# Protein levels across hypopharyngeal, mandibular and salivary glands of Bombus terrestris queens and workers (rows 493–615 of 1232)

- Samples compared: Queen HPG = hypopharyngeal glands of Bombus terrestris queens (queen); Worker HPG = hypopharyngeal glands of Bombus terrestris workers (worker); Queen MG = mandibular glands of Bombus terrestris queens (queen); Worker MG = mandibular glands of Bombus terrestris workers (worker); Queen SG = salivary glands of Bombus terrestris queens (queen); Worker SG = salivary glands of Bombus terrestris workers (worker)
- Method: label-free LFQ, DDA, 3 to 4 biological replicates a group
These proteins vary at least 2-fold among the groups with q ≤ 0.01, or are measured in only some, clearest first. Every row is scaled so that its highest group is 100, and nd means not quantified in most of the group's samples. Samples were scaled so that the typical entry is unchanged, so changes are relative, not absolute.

- XP_003402527.1 – AP-1 complex subunit mu-1	Queen HPG = 55, Worker HPG = 14, Queen MG = 59, Worker MG = 18, Queen SG = 100, Worker SG = 12
- XP_003402560.1 – acetyl-coenzyme A synthetase	Queen HPG = 69, Worker HPG = 48, Queen MG = 100, Worker MG = 71, Queen SG = 12, Worker SG = 13
- XP_012172250.1 – endocuticle structural glycoprotein SgAbd-8	Queen HPG = 36, Worker HPG = 62, Queen MG = 13, Worker MG = 26, Queen SG = 39, Worker SG = 100
- XP_012173371.1 – ero1-like protein isoform X2	Queen HPG = 17, Worker HPG = 21, Queen MG = 64, Worker MG = 100, Queen SG = 76, Worker SG = 81
- XP_012175560.1 – histone H2B	Queen HPG = 100, Worker HPG = 47, Queen MG = 8, Worker MG = nd, Queen SG = nd, Worker SG = nd
- XP_012174278.1 – phosphoserine phosphatase	Queen HPG = 18, Worker HPG = 25, Queen MG = 59, Worker MG = 32, Queen SG = 89, Worker SG = 100
- XP_003396409.1 – eukaryotic translation initiation factor 3 subunit A	Queen HPG = 13, Worker HPG = 18, Queen MG = 49, Worker MG = 100, Queen SG = nd, Worker SG = nd
- XP_012171759.1 – prostatic acid phosphatase isoform X2	Queen HPG = 21, Worker HPG = 17, Queen MG = 48, Worker MG = 41, Queen SG = 64, Worker SG = 100
- XP_020723550.1 – squamous cell carcinoma antigen recognized by T-cells 3 isoform X3	Queen HPG = 95, Worker HPG = 100, Queen MG = 19, Worker MG = 16, Queen SG = 21, Worker SG = nd
- XP_012163340.1 – stromal membrane-associated protein 1	Queen HPG = 12, Worker HPG = nd, Queen MG = 100, Worker MG = 41, Queen SG = nd, Worker SG = nd
- XP_003401102.1 – uncharacterized protein LOC100646039	Queen HPG = nd, Worker HPG = 8, Queen MG = 100, Worker MG = 26, Queen SG = 35, Worker SG = nd
- XP_003396049.1 – putative protein FAM10A4	Queen HPG = 15, Worker HPG = 11, Queen MG = 100, Worker MG = 29, Queen SG = 27, Worker SG = nd
- XP_003395567.1 – probable maleylacetoacetate isomerase 2	Queen HPG = 25, Worker HPG = 21, Queen MG = 17, Worker MG = 34, Queen SG = 96, Worker SG = 100
- XP_012166935.1 – mitochondrial intermediate peptidase	Queen HPG = 100, Worker HPG = 55, Queen MG = 24, Worker MG = 15, Queen SG = 16, Worker SG = nd
- XP_012173745.1 – drebrin-like protein	Queen HPG = 77, Worker HPG = 100, Queen MG = 17, Worker MG = 24, Queen SG = 20, Worker SG = 16
- XP_003395640.1 – WD repeat and FYVE domain-containing protein 2	Queen HPG = 100, Worker HPG = 96, Queen MG = 12, Worker MG = 16, Queen SG = 26, Worker SG = nd
- XP_003400536.1 – actin-like protein 6B	Queen HPG = 73, Worker HPG = 100, Queen MG = 22, Worker MG = 30, Queen SG = 27, Worker SG = 45
- XP_003398404.1 – pseudouridine-5'-phosphatase	Queen HPG = nd, Worker HPG = 12, Queen MG = 100, Worker MG = 17, Queen SG = 16, Worker SG = nd
- XP_003397935.2 – V-type proton ATPase subunit D	Queen HPG = 15, Worker HPG = nd, Queen MG = 98, Worker MG = 100, Queen SG = 44, Worker SG = 57
- XP_003397977.1 – phosphopantothenoylcysteine decarboxylase isoform X1	Queen HPG = 73, Worker HPG = 48, Queen MG = 34, Worker MG = 12, Queen SG = 100, Worker SG = 59
- XP_003397938.1 – protein transport protein Sec61 subunit gamma	Queen HPG = 46, Worker HPG = 38, Queen MG = 100, Worker MG = 55, Queen SG = 14, Worker SG = nd
- XP_020721996.1 – maternal protein exuperantia	Queen HPG = 83, Worker HPG = 100, Queen MG = 22, Worker MG = 24, Queen SG = 33, Worker SG = nd
- XP_012165928.1 – signal peptidase complex subunit 1	Queen HPG = 100, Worker HPG = 79, Queen MG = 25, Worker MG = 11, Queen SG = 19, Worker SG = 10
- XP_012169813.1 – MICOS complex subunit Mic10	Queen HPG = 74, Worker HPG = 100, Queen MG = 16, Worker MG = 19, Queen SG = 24, Worker SG = 13
- XP_003400267.1 – inosine triphosphate pyrophosphatase	Queen HPG = 100, Worker HPG = 97, Queen MG = 29, Worker MG = 41, Queen SG = 48, Worker SG = 7
- XP_003393075.1 – guanine nucleotide-binding protein G(i) subunit alpha	Queen HPG = 68, Worker HPG = 100, Queen MG = 16, Worker MG = 24, Queen SG = 22, Worker SG = 63
- XP_012174003.2 – mitoferrin-1	Queen HPG = 100, Worker HPG = 87, Queen MG = 17, Worker MG = 26, Queen SG = 39, Worker SG = nd
- XP_012165379.1 – cell growth-regulating nucleolar protein	Queen HPG = 100, Worker HPG = 74, Queen MG = 23, Worker MG = 17, Queen SG = 34, Worker SG = 38
- XP_003399053.1 – isocitrate dehydrogenase	Queen HPG = 98, Worker HPG = 100, Queen MG = 40, Worker MG = 22, Queen SG = 38, Worker SG = 50
- XP_003393301.1 – eukaryotic translation initiation factor 3 subunit K	Queen HPG = 16, Worker HPG = 30, Queen MG = 17, Worker MG = 61, Queen SG = 26, Worker SG = 100
- XP_012175297.1 – ras GTPase-activating protein-binding protein 2	Queen HPG = 29, Worker HPG = 23, Queen MG = 89, Worker MG = 87, Queen SG = 71, Worker SG = 100
- XP_003402314.1 – zinc finger RNA-binding protein	Queen HPG = 89, Worker HPG = 81, Queen MG = 100, Worker MG = 69, Queen SG = 19, Worker SG = 14
- XP_012172164.1 – DE-cadherin	Queen HPG = 13, Worker HPG = 12, Queen MG = 44, Worker MG = 39, Queen SG = 100, Worker SG = nd
- NP_001295236.1 – hydroxymethylglutaryl-CoA synthase 1	Queen HPG = 10, Worker HPG = 20, Queen MG = 11, Worker MG = 37, Queen SG = 100, Worker SG = 46
- XP_012171915.1 – mucin-5AC	Queen HPG = 70, Worker HPG = 100, Queen MG = nd, Worker MG = 14, Queen SG = nd, Worker SG = nd
- XP_012164052.1 – unc-112-related protein	Queen HPG = 80, Worker HPG = nd, Queen MG = 31, Worker MG = 19, Queen SG = 100, Worker SG = 10
- XP_020719392.1 – actin-related protein 2/3 complex subunit 1A isoform X2	Queen HPG = 12, Worker HPG = 31, Queen MG = 28, Worker MG = 45, Queen SG = 77, Worker SG = 100
- XP_003394937.1 – transmembrane protein 147	Queen HPG = 7, Worker HPG = 15, Queen MG = 100, Worker MG = 47, Queen SG = 51, Worker SG = 22
- XP_003401774.2 – ras-related protein Rab-8A isoform X2	Queen HPG = 31, Worker HPG = nd, Queen MG = 84, Worker MG = 16, Queen SG = 100, Worker SG = 10
- XP_012175825.1 – fatty-acid amide hydrolase 2	Queen HPG = 18, Worker HPG = 15, Queen MG = 100, Worker MG = 49, Queen SG = 30, Worker SG = 45
- XP_003395821.1 – 26S protease regulatory subunit 4	Queen HPG = 100, Worker HPG = 51, Queen MG = 88, Worker MG = 37, Queen SG = 19, Worker SG = 16
- XP_003400668.2 – trichohyalin	Queen HPG = 28, Worker HPG = 25, Queen MG = 100, Worker MG = 37, Queen SG = 17, Worker SG = nd
- XP_012171510.1 – translin isoform X2	Queen HPG = 100, Worker HPG = 57, Queen MG = 28, Worker MG = 16, Queen SG = 20, Worker SG = nd
- XP_003402299.1 – 60S ribosomal protein L7a	Queen HPG = 21, Worker HPG = 12, Queen MG = 100, Worker MG = 33, Queen SG = 57, Worker SG = 43
- XP_020721790.1 – glutamine-dependent NAD(+) synthetase	Queen HPG = 9, Worker HPG = 9, Queen MG = 61, Worker MG = 100, Queen SG = 35, Worker SG = nd
- XP_003400729.1 – mannose-1-phosphate guanyltransferase alpha-A	Queen HPG = 68, Worker HPG = 90, Queen MG = 27, Worker MG = 100, Queen SG = 32, Worker SG = 10
- XP_003393283.1 – sorting nexin-6	Queen HPG = 83, Worker HPG = 79, Queen MG = 100, Worker MG = 77, Queen SG = 47, Worker SG = 13
- XP_012169991.1 – protein lethal(2)essential for life	Queen HPG = 46, Worker HPG = 100, Queen MG = 13, Worker MG = 37, Queen SG = 65, Worker SG = 89
- XP_020719057.1 – UDP-galactose translocator	Queen HPG = 31, Worker HPG = 23, Queen MG = 89, Worker MG = 43, Queen SG = 92, Worker SG = 100
- XP_020719744.1 – serine proteinase stubble	Queen HPG = 100, Worker HPG = 75, Queen MG = 62, Worker MG = 100, Queen SG = 43, Worker SG = 16
- XP_012171818.1 – protein MON2 homolog isoform X2	Queen HPG = nd, Worker HPG = nd, Queen MG = 100, Worker MG = 21, Queen SG = 11, Worker SG = nd
- XP_012165796.1 – lethal(2) giant larvae protein homolog 1 isoform X4	Queen HPG = 100, Worker HPG = 86, Queen MG = 54, Worker MG = 19, Queen SG = 28, Worker SG = 48
- XP_012175854.1 – 60S ribosomal protein L5	Queen HPG = 23, Worker HPG = 25, Queen MG = 100, Worker MG = 64, Queen SG = 97, Worker SG = 97
- XP_003402159.1 – ER membrane protein complex subunit 3	Queen HPG = 13, Worker HPG = 16, Queen MG = 100, Worker MG = 55, Queen SG = 71, Worker SG = 77
- XP_012174117.1 – stress-induced-phosphoprotein 1	Queen HPG = 19, Worker HPG = 12, Queen MG = 100, Worker MG = 40, Queen SG = 33, Worker SG = 31
- XP_003393392.1 – enoyl-[acyl-carrier-protein] reductase, mitochondrial	Queen HPG = 66, Worker HPG = 100, Queen MG = 25, Worker MG = 34, Queen SG = 41, Worker SG = 47
- XP_012165195.1 – U6 snRNA-associated Sm-like protein LSm1	Queen HPG = 97, Worker HPG = 100, Queen MG = 48, Worker MG = 60, Queen SG = 16, Worker SG = nd
- XP_003394667.1 – annexin B9	Queen HPG = 31, Worker HPG = 37, Queen MG = 25, Worker MG = 15, Queen SG = 78, Worker SG = 100
- XP_012170436.1 – vesicle-fusing ATPase 1	Queen HPG = 13, Worker HPG = nd, Queen MG = 100, Worker MG = 47, Queen SG = nd, Worker SG = nd
- XP_020719953.1 – protein diaphanous isoform X6	Queen HPG = 27, Worker HPG = 17, Queen MG = 100, Worker MG = 34, Queen SG = 21, Worker SG = 42
- XP_012172507.2 – interleukin enhancer-binding factor 2 isoform X2	Queen HPG = 19, Worker HPG = 22, Queen MG = 66, Worker MG = 44, Queen SG = 100, Worker SG = 82
- XP_020721766.1 – glutamine-dependent NAD(+) synthetase	Queen HPG = nd, Worker HPG = nd, Queen MG = nd, Worker MG = nd, Queen SG = 100, Worker SG = 7
- XP_012164108.1 – probable phospholipid hydroperoxide glutathione peroxidase isoform X3	Queen HPG = 21, Worker HPG = 15, Queen MG = 100, Worker MG = 41, Queen SG = 52, Worker SG = 38
- XP_012165905.1 – uncharacterized protein LOC105665627	Queen HPG = 37, Worker HPG = 19, Queen MG = 100, Worker MG = 72, Queen SG = 81, Worker SG = 46
- XP_020723360.1 – myb-like protein X	Queen HPG = 7, Worker HPG = nd, Queen MG = 100, Worker MG = 14, Queen SG = nd, Worker SG = nd
- XP_012175792.1 – exportin-1	Queen HPG = 97, Worker HPG = 100, Queen MG = 41, Worker MG = 42, Queen SG = 51, Worker SG = 17
- XP_012166190.2 – PC4 and SFRS1-interacting protein isoform X2	Queen HPG = 26, Worker HPG = 24, Queen MG = 33, Worker MG = 100, Queen SG = 15, Worker SG = nd
- XP_003399097.1 – 26S proteasome non-ATPase regulatory subunit 8	Queen HPG = 10, Worker HPG = nd, Queen MG = 100, Worker MG = 15, Queen SG = 52, Worker SG = nd
- XP_012166303.1 – zinc finger CCCH domain-containing protein 15 homolog	Queen HPG = 12, Worker HPG = nd, Queen MG = 100, Worker MG = 34, Queen SG = 25, Worker SG = nd
- XP_003402365.1 – succinate dehydrogenase [ubiquinone] flavoprotein subunit, mitochondrial isoform X1	Queen HPG = 14, Worker HPG = 13, Queen MG = 18, Worker MG = 19, Queen SG = 61, Worker SG = 100
- XP_003399084.1 – mitochondrial import inner membrane translocase subunit TIM44	Queen HPG = 100, Worker HPG = 61, Queen MG = 42, Worker MG = 76, Queen SG = 18, Worker SG = nd
- XP_020722895.1 – ran-binding protein 9	Queen HPG = 85, Worker HPG = 95, Queen MG = 62, Worker MG = 100, Queen SG = 32, Worker SG = 13
- XP_012171698.1 – charged multivesicular body protein 4b	Queen HPG = 79, Worker HPG = 89, Queen MG = 26, Worker MG = 12, Queen SG = 53, Worker SG = 100
- XP_012163419.1 – dnaJ homolog subfamily A member 1	Queen HPG = 97, Worker HPG = 100, Queen MG = 65, Worker MG = 63, Queen SG = 14, Worker SG = 24
- XP_012164498.1 – regulator of chromosome condensation isoform X1	Queen HPG = 86, Worker HPG = 100, Queen MG = 36, Worker MG = 31, Queen SG = 37, Worker SG = 25
- XP_003403286.1 – proteasome subunit alpha type-2	Queen HPG = 68, Worker HPG = 100, Queen MG = 26, Worker MG = 38, Queen SG = 62, Worker SG = 95
- XP_012173764.1 – gephyrin	Queen HPG = 46, Worker HPG = 72, Queen MG = 46, Worker MG = 100, Queen SG = 29, Worker SG = 7
- XP_003395470.1 – pre-mRNA-processing factor 39	Queen HPG = 10, Worker HPG = 14, Queen MG = 100, Worker MG = 21, Queen SG = nd, Worker SG = nd
- XP_003398953.1 – electron transfer flavoprotein subunit beta	Queen HPG = 100, Worker HPG = 100, Queen MG = nd, Worker MG = 13, Queen SG = nd, Worker SG = nd
- XP_003399777.2 – eukaryotic translation initiation factor 2 subunit 2	Queen HPG = 60, Worker HPG = 100, Queen MG = nd, Worker MG = 13, Queen SG = nd, Worker SG = nd
- XP_012172937.1 – UPF0568 protein C14orf166 homolog	Queen HPG = 100, Worker HPG = 87, Queen MG = 10, Worker MG = 36, Queen SG = nd, Worker SG = nd
- XP_003402357.1 – serine/threonine-protein phosphatase 6 catalytic subunit	Queen HPG = 46, Worker HPG = 100, Queen MG = 16, Worker MG = 40, Queen SG = 68, Worker SG = 73
- XP_012164312.1 – uncharacterized protein LOC100651401	Queen HPG = 100, Worker HPG = 84, Queen MG = 40, Worker MG = 27, Queen SG = 29, Worker SG = 26
- XP_003398251.1 – RNA-binding protein 24 isoform X2	Queen HPG = 23, Worker HPG = 49, Queen MG = 54, Worker MG = 86, Queen SG = 100, Worker SG = 100
- XP_003395115.1 – cysteine and histidine-rich domain-containing protein	Queen HPG = 26, Worker HPG = 22, Queen MG = nd, Worker MG = 12, Queen SG = 88, Worker SG = 100
- XP_003402809.1 – general odorant-binding protein 56d	Queen HPG = 98, Worker HPG = 100, Queen MG = 27, Worker MG = 41, Queen SG = nd, Worker SG = nd
- XP_003393516.1 – probable small nuclear ribonucleoprotein Sm D2	Queen HPG = 15, Worker HPG = 13, Queen MG = 100, Worker MG = 43, Queen SG = 44, Worker SG = nd
- XP_003394736.1 – protein RER1 isoform X2	Queen HPG = 52, Worker HPG = 100, Queen MG = 15, Worker MG = 44, Queen SG = 27, Worker SG = 61
- XP_020722625.1 – fibrillin-2	Queen HPG = 100, Worker HPG = 97, Queen MG = 45, Worker MG = 49, Queen SG = 39, Worker SG = 19
- XP_020720539.1 – translocon-associated protein subunit alpha, partial	Queen HPG = 56, Worker HPG = 45, Queen MG = 13, Worker MG = 21, Queen SG = 100, Worker SG = 77
- XP_012166831.1 – epimerase family protein SDR39U1 isoform X2	Queen HPG = 4, Worker HPG = nd, Queen MG = 60, Worker MG = 71, Queen SG = 76, Worker SG = 100
- XP_012164423.1 – proteasome subunit alpha type-5	Queen HPG = 34, Worker HPG = 22, Queen MG = 100, Worker MG = 47, Queen SG = 38, Worker SG = 10
- XP_003398397.1 – cytochrome b-c1 complex subunit 7	Queen HPG = 13, Worker HPG = 19, Queen MG = 13, Worker MG = 48, Queen SG = 39, Worker SG = 100
- XP_003397643.1 – NADH dehydrogenase [ubiquinone] 1 beta subcomplex subunit 8, mitochondrial	Queen HPG = 100, Worker HPG = 94, Queen MG = 36, Worker MG = 38, Queen SG = 33, Worker SG = 19
- XP_012169765.1 – UPF0598 protein CG30010 isoform X2	Queen HPG = 96, Worker HPG = 100, Queen MG = 25, Worker MG = 50, Queen SG = 40, Worker SG = 21
- XP_003396046.1 – putative protein FAM10A4	Queen HPG = 15, Worker HPG = nd, Queen MG = 100, Worker MG = 59, Queen SG = 59, Worker SG = nd
- XP_003393106.1 – protein lethal(2)essential for life	Queen HPG = 84, Worker HPG = 100, Queen MG = 23, Worker MG = 38, Queen SG = 33, Worker SG = 60
- XP_012164134.1 – conserved oligomeric Golgi complex subunit 4	Queen HPG = 26, Worker HPG = 24, Queen MG = 52, Worker MG = 31, Queen SG = 91, Worker SG = 100
- XP_003395542.1 – probable phospholipid hydroperoxide glutathione peroxidase	Queen HPG = 34, Worker HPG = 19, Queen MG = 100, Worker MG = 25, Queen SG = 52, Worker SG = nd
- XP_012168166.1 – 40S ribosomal protein S19	Queen HPG = 30, Worker HPG = 22, Queen MG = 100, Worker MG = 49, Queen SG = 82, Worker SG = 47
- XP_003396559.2 – cyclic GMP-AMP synthase isoform X2	Queen HPG = 15, Worker HPG = 22, Queen MG = 21, Worker MG = 43, Queen SG = 30, Worker SG = 100
- XP_003395029.1 – eukaryotic translation initiation factor 1A, X-chromosomal	Queen HPG = 23, Worker HPG = 25, Queen MG = 87, Worker MG = 57, Queen SG = 71, Worker SG = 100
- XP_012165247.1 – cytochrome c oxidase assembly protein COX16 homolog, mitochondrial isoform X2	Queen HPG = 96, Worker HPG = 100, Queen MG = 21, Worker MG = 15, Queen SG = nd, Worker SG = nd
- XP_003395896.1 – ATP synthase subunit g, mitochondrial	Queen HPG = 77, Worker HPG = 100, Queen MG = 21, Worker MG = 48, Queen SG = 38, Worker SG = 28
- XP_003393650.1 – translocation protein SEC63 homolog	Queen HPG = 100, Worker HPG = 64, Queen MG = 25, Worker MG = 13, Queen SG = 39, Worker SG = 33
- XP_003402127.1 – H/ACA ribonucleoprotein complex subunit 1	Queen HPG = 38, Worker HPG = 45, Queen MG = 100, Worker MG = 89, Queen SG = 23, Worker SG = 32
- XP_012173983.1 – transmembrane emp24 domain-containing protein 7	Queen HPG = 87, Worker HPG = 100, Queen MG = 37, Worker MG = 33, Queen SG = 28, Worker SG = 37
- XP_003401722.1 – ruvB-like 1	Queen HPG = 80, Worker HPG = 100, Queen MG = 47, Worker MG = 65, Queen SG = 47, Worker SG = 13
- XP_003401829.1 – elongation of very long chain fatty acids protein 6	Queen HPG = 23, Worker HPG = 100, Queen MG = nd, Worker MG = nd, Queen SG = nd, Worker SG = nd
- XP_020721456.1 – golgin subfamily A member 1	Queen HPG = 17, Worker HPG = nd, Queen MG = 100, Worker MG = 63, Queen SG = nd, Worker SG = nd
- XP_012166573.1 – LDLR chaperone boca	Queen HPG = nd, Worker HPG = nd, Queen MG = 11, Worker MG = 31, Queen SG = 100, Worker SG = 47
- XP_012163995.1 – complex I intermediate-associated protein 30, mitochondrial	Queen HPG = 12, Worker HPG = 17, Queen MG = nd, Worker MG = nd, Queen SG = 100, Worker SG = 69
- XP_012173460.1 – FAD-dependent oxidoreductase domain-containing protein 1 isoform X2	Queen HPG = 60, Worker HPG = 73, Queen MG = 17, Worker MG = 43, Queen SG = 65, Worker SG = 100
- XP_003395306.1 – 40S ribosomal protein S13	Queen HPG = 77, Worker HPG = 100, Queen MG = nd, Worker MG = 17, Queen SG = nd, Worker SG = nd
- XP_012172217.1 – mimitin, mitochondrial	Queen HPG = 81, Worker HPG = 100, Queen MG = 24, Worker MG = 20, Queen SG = 27, Worker SG = 22
- XP_003394646.1 – peflin	Queen HPG = 100, Worker HPG = 80, Queen MG = 29, Worker MG = 17, Queen SG = 61, Worker SG = 36
- XP_003396169.1 – tubulin alpha-1 chain	Queen HPG = 100, Worker HPG = 55, Queen MG = nd, Worker MG = 13, Queen SG = nd, Worker SG = nd
- XP_003401039.1 – uncharacterized protein LOC100642901	Queen HPG = 100, Worker HPG = 100, Queen MG = 20, Worker MG = 25, Queen SG = 38, Worker SG = nd
- XP_012169536.1 – palmitoyl-protein thioesterase 1	Queen HPG = nd, Worker HPG = nd, Queen MG = 100, Worker MG = nd, Queen SG = 17, Worker SG = nd
- XP_012171890.1 – 40S ribosomal protein S9	Queen HPG = 31, Worker HPG = 33, Queen MG = 27, Worker MG = 64, Queen SG = 100, Worker SG = 90
- XP_003395598.1 – putative transferase CAF17 homolog, mitochondrial	Queen HPG = 38, Worker HPG = 21, Queen MG = 71, Worker MG = 17, Queen SG = 95, Worker SG = 100
- XP_003398553.1 – nodal modulator 3 isoform X2	Queen HPG = 18, Worker HPG = 34, Queen MG = 25, Worker MG = 43, Queen SG = 100, Worker SG = nd
- XP_020722378.1 – sodium-coupled monocarboxylate transporter 1	Queen HPG = 13, Worker HPG = 18, Queen MG = 38, Worker MG = 100, Queen SG = 92, Worker SG = 51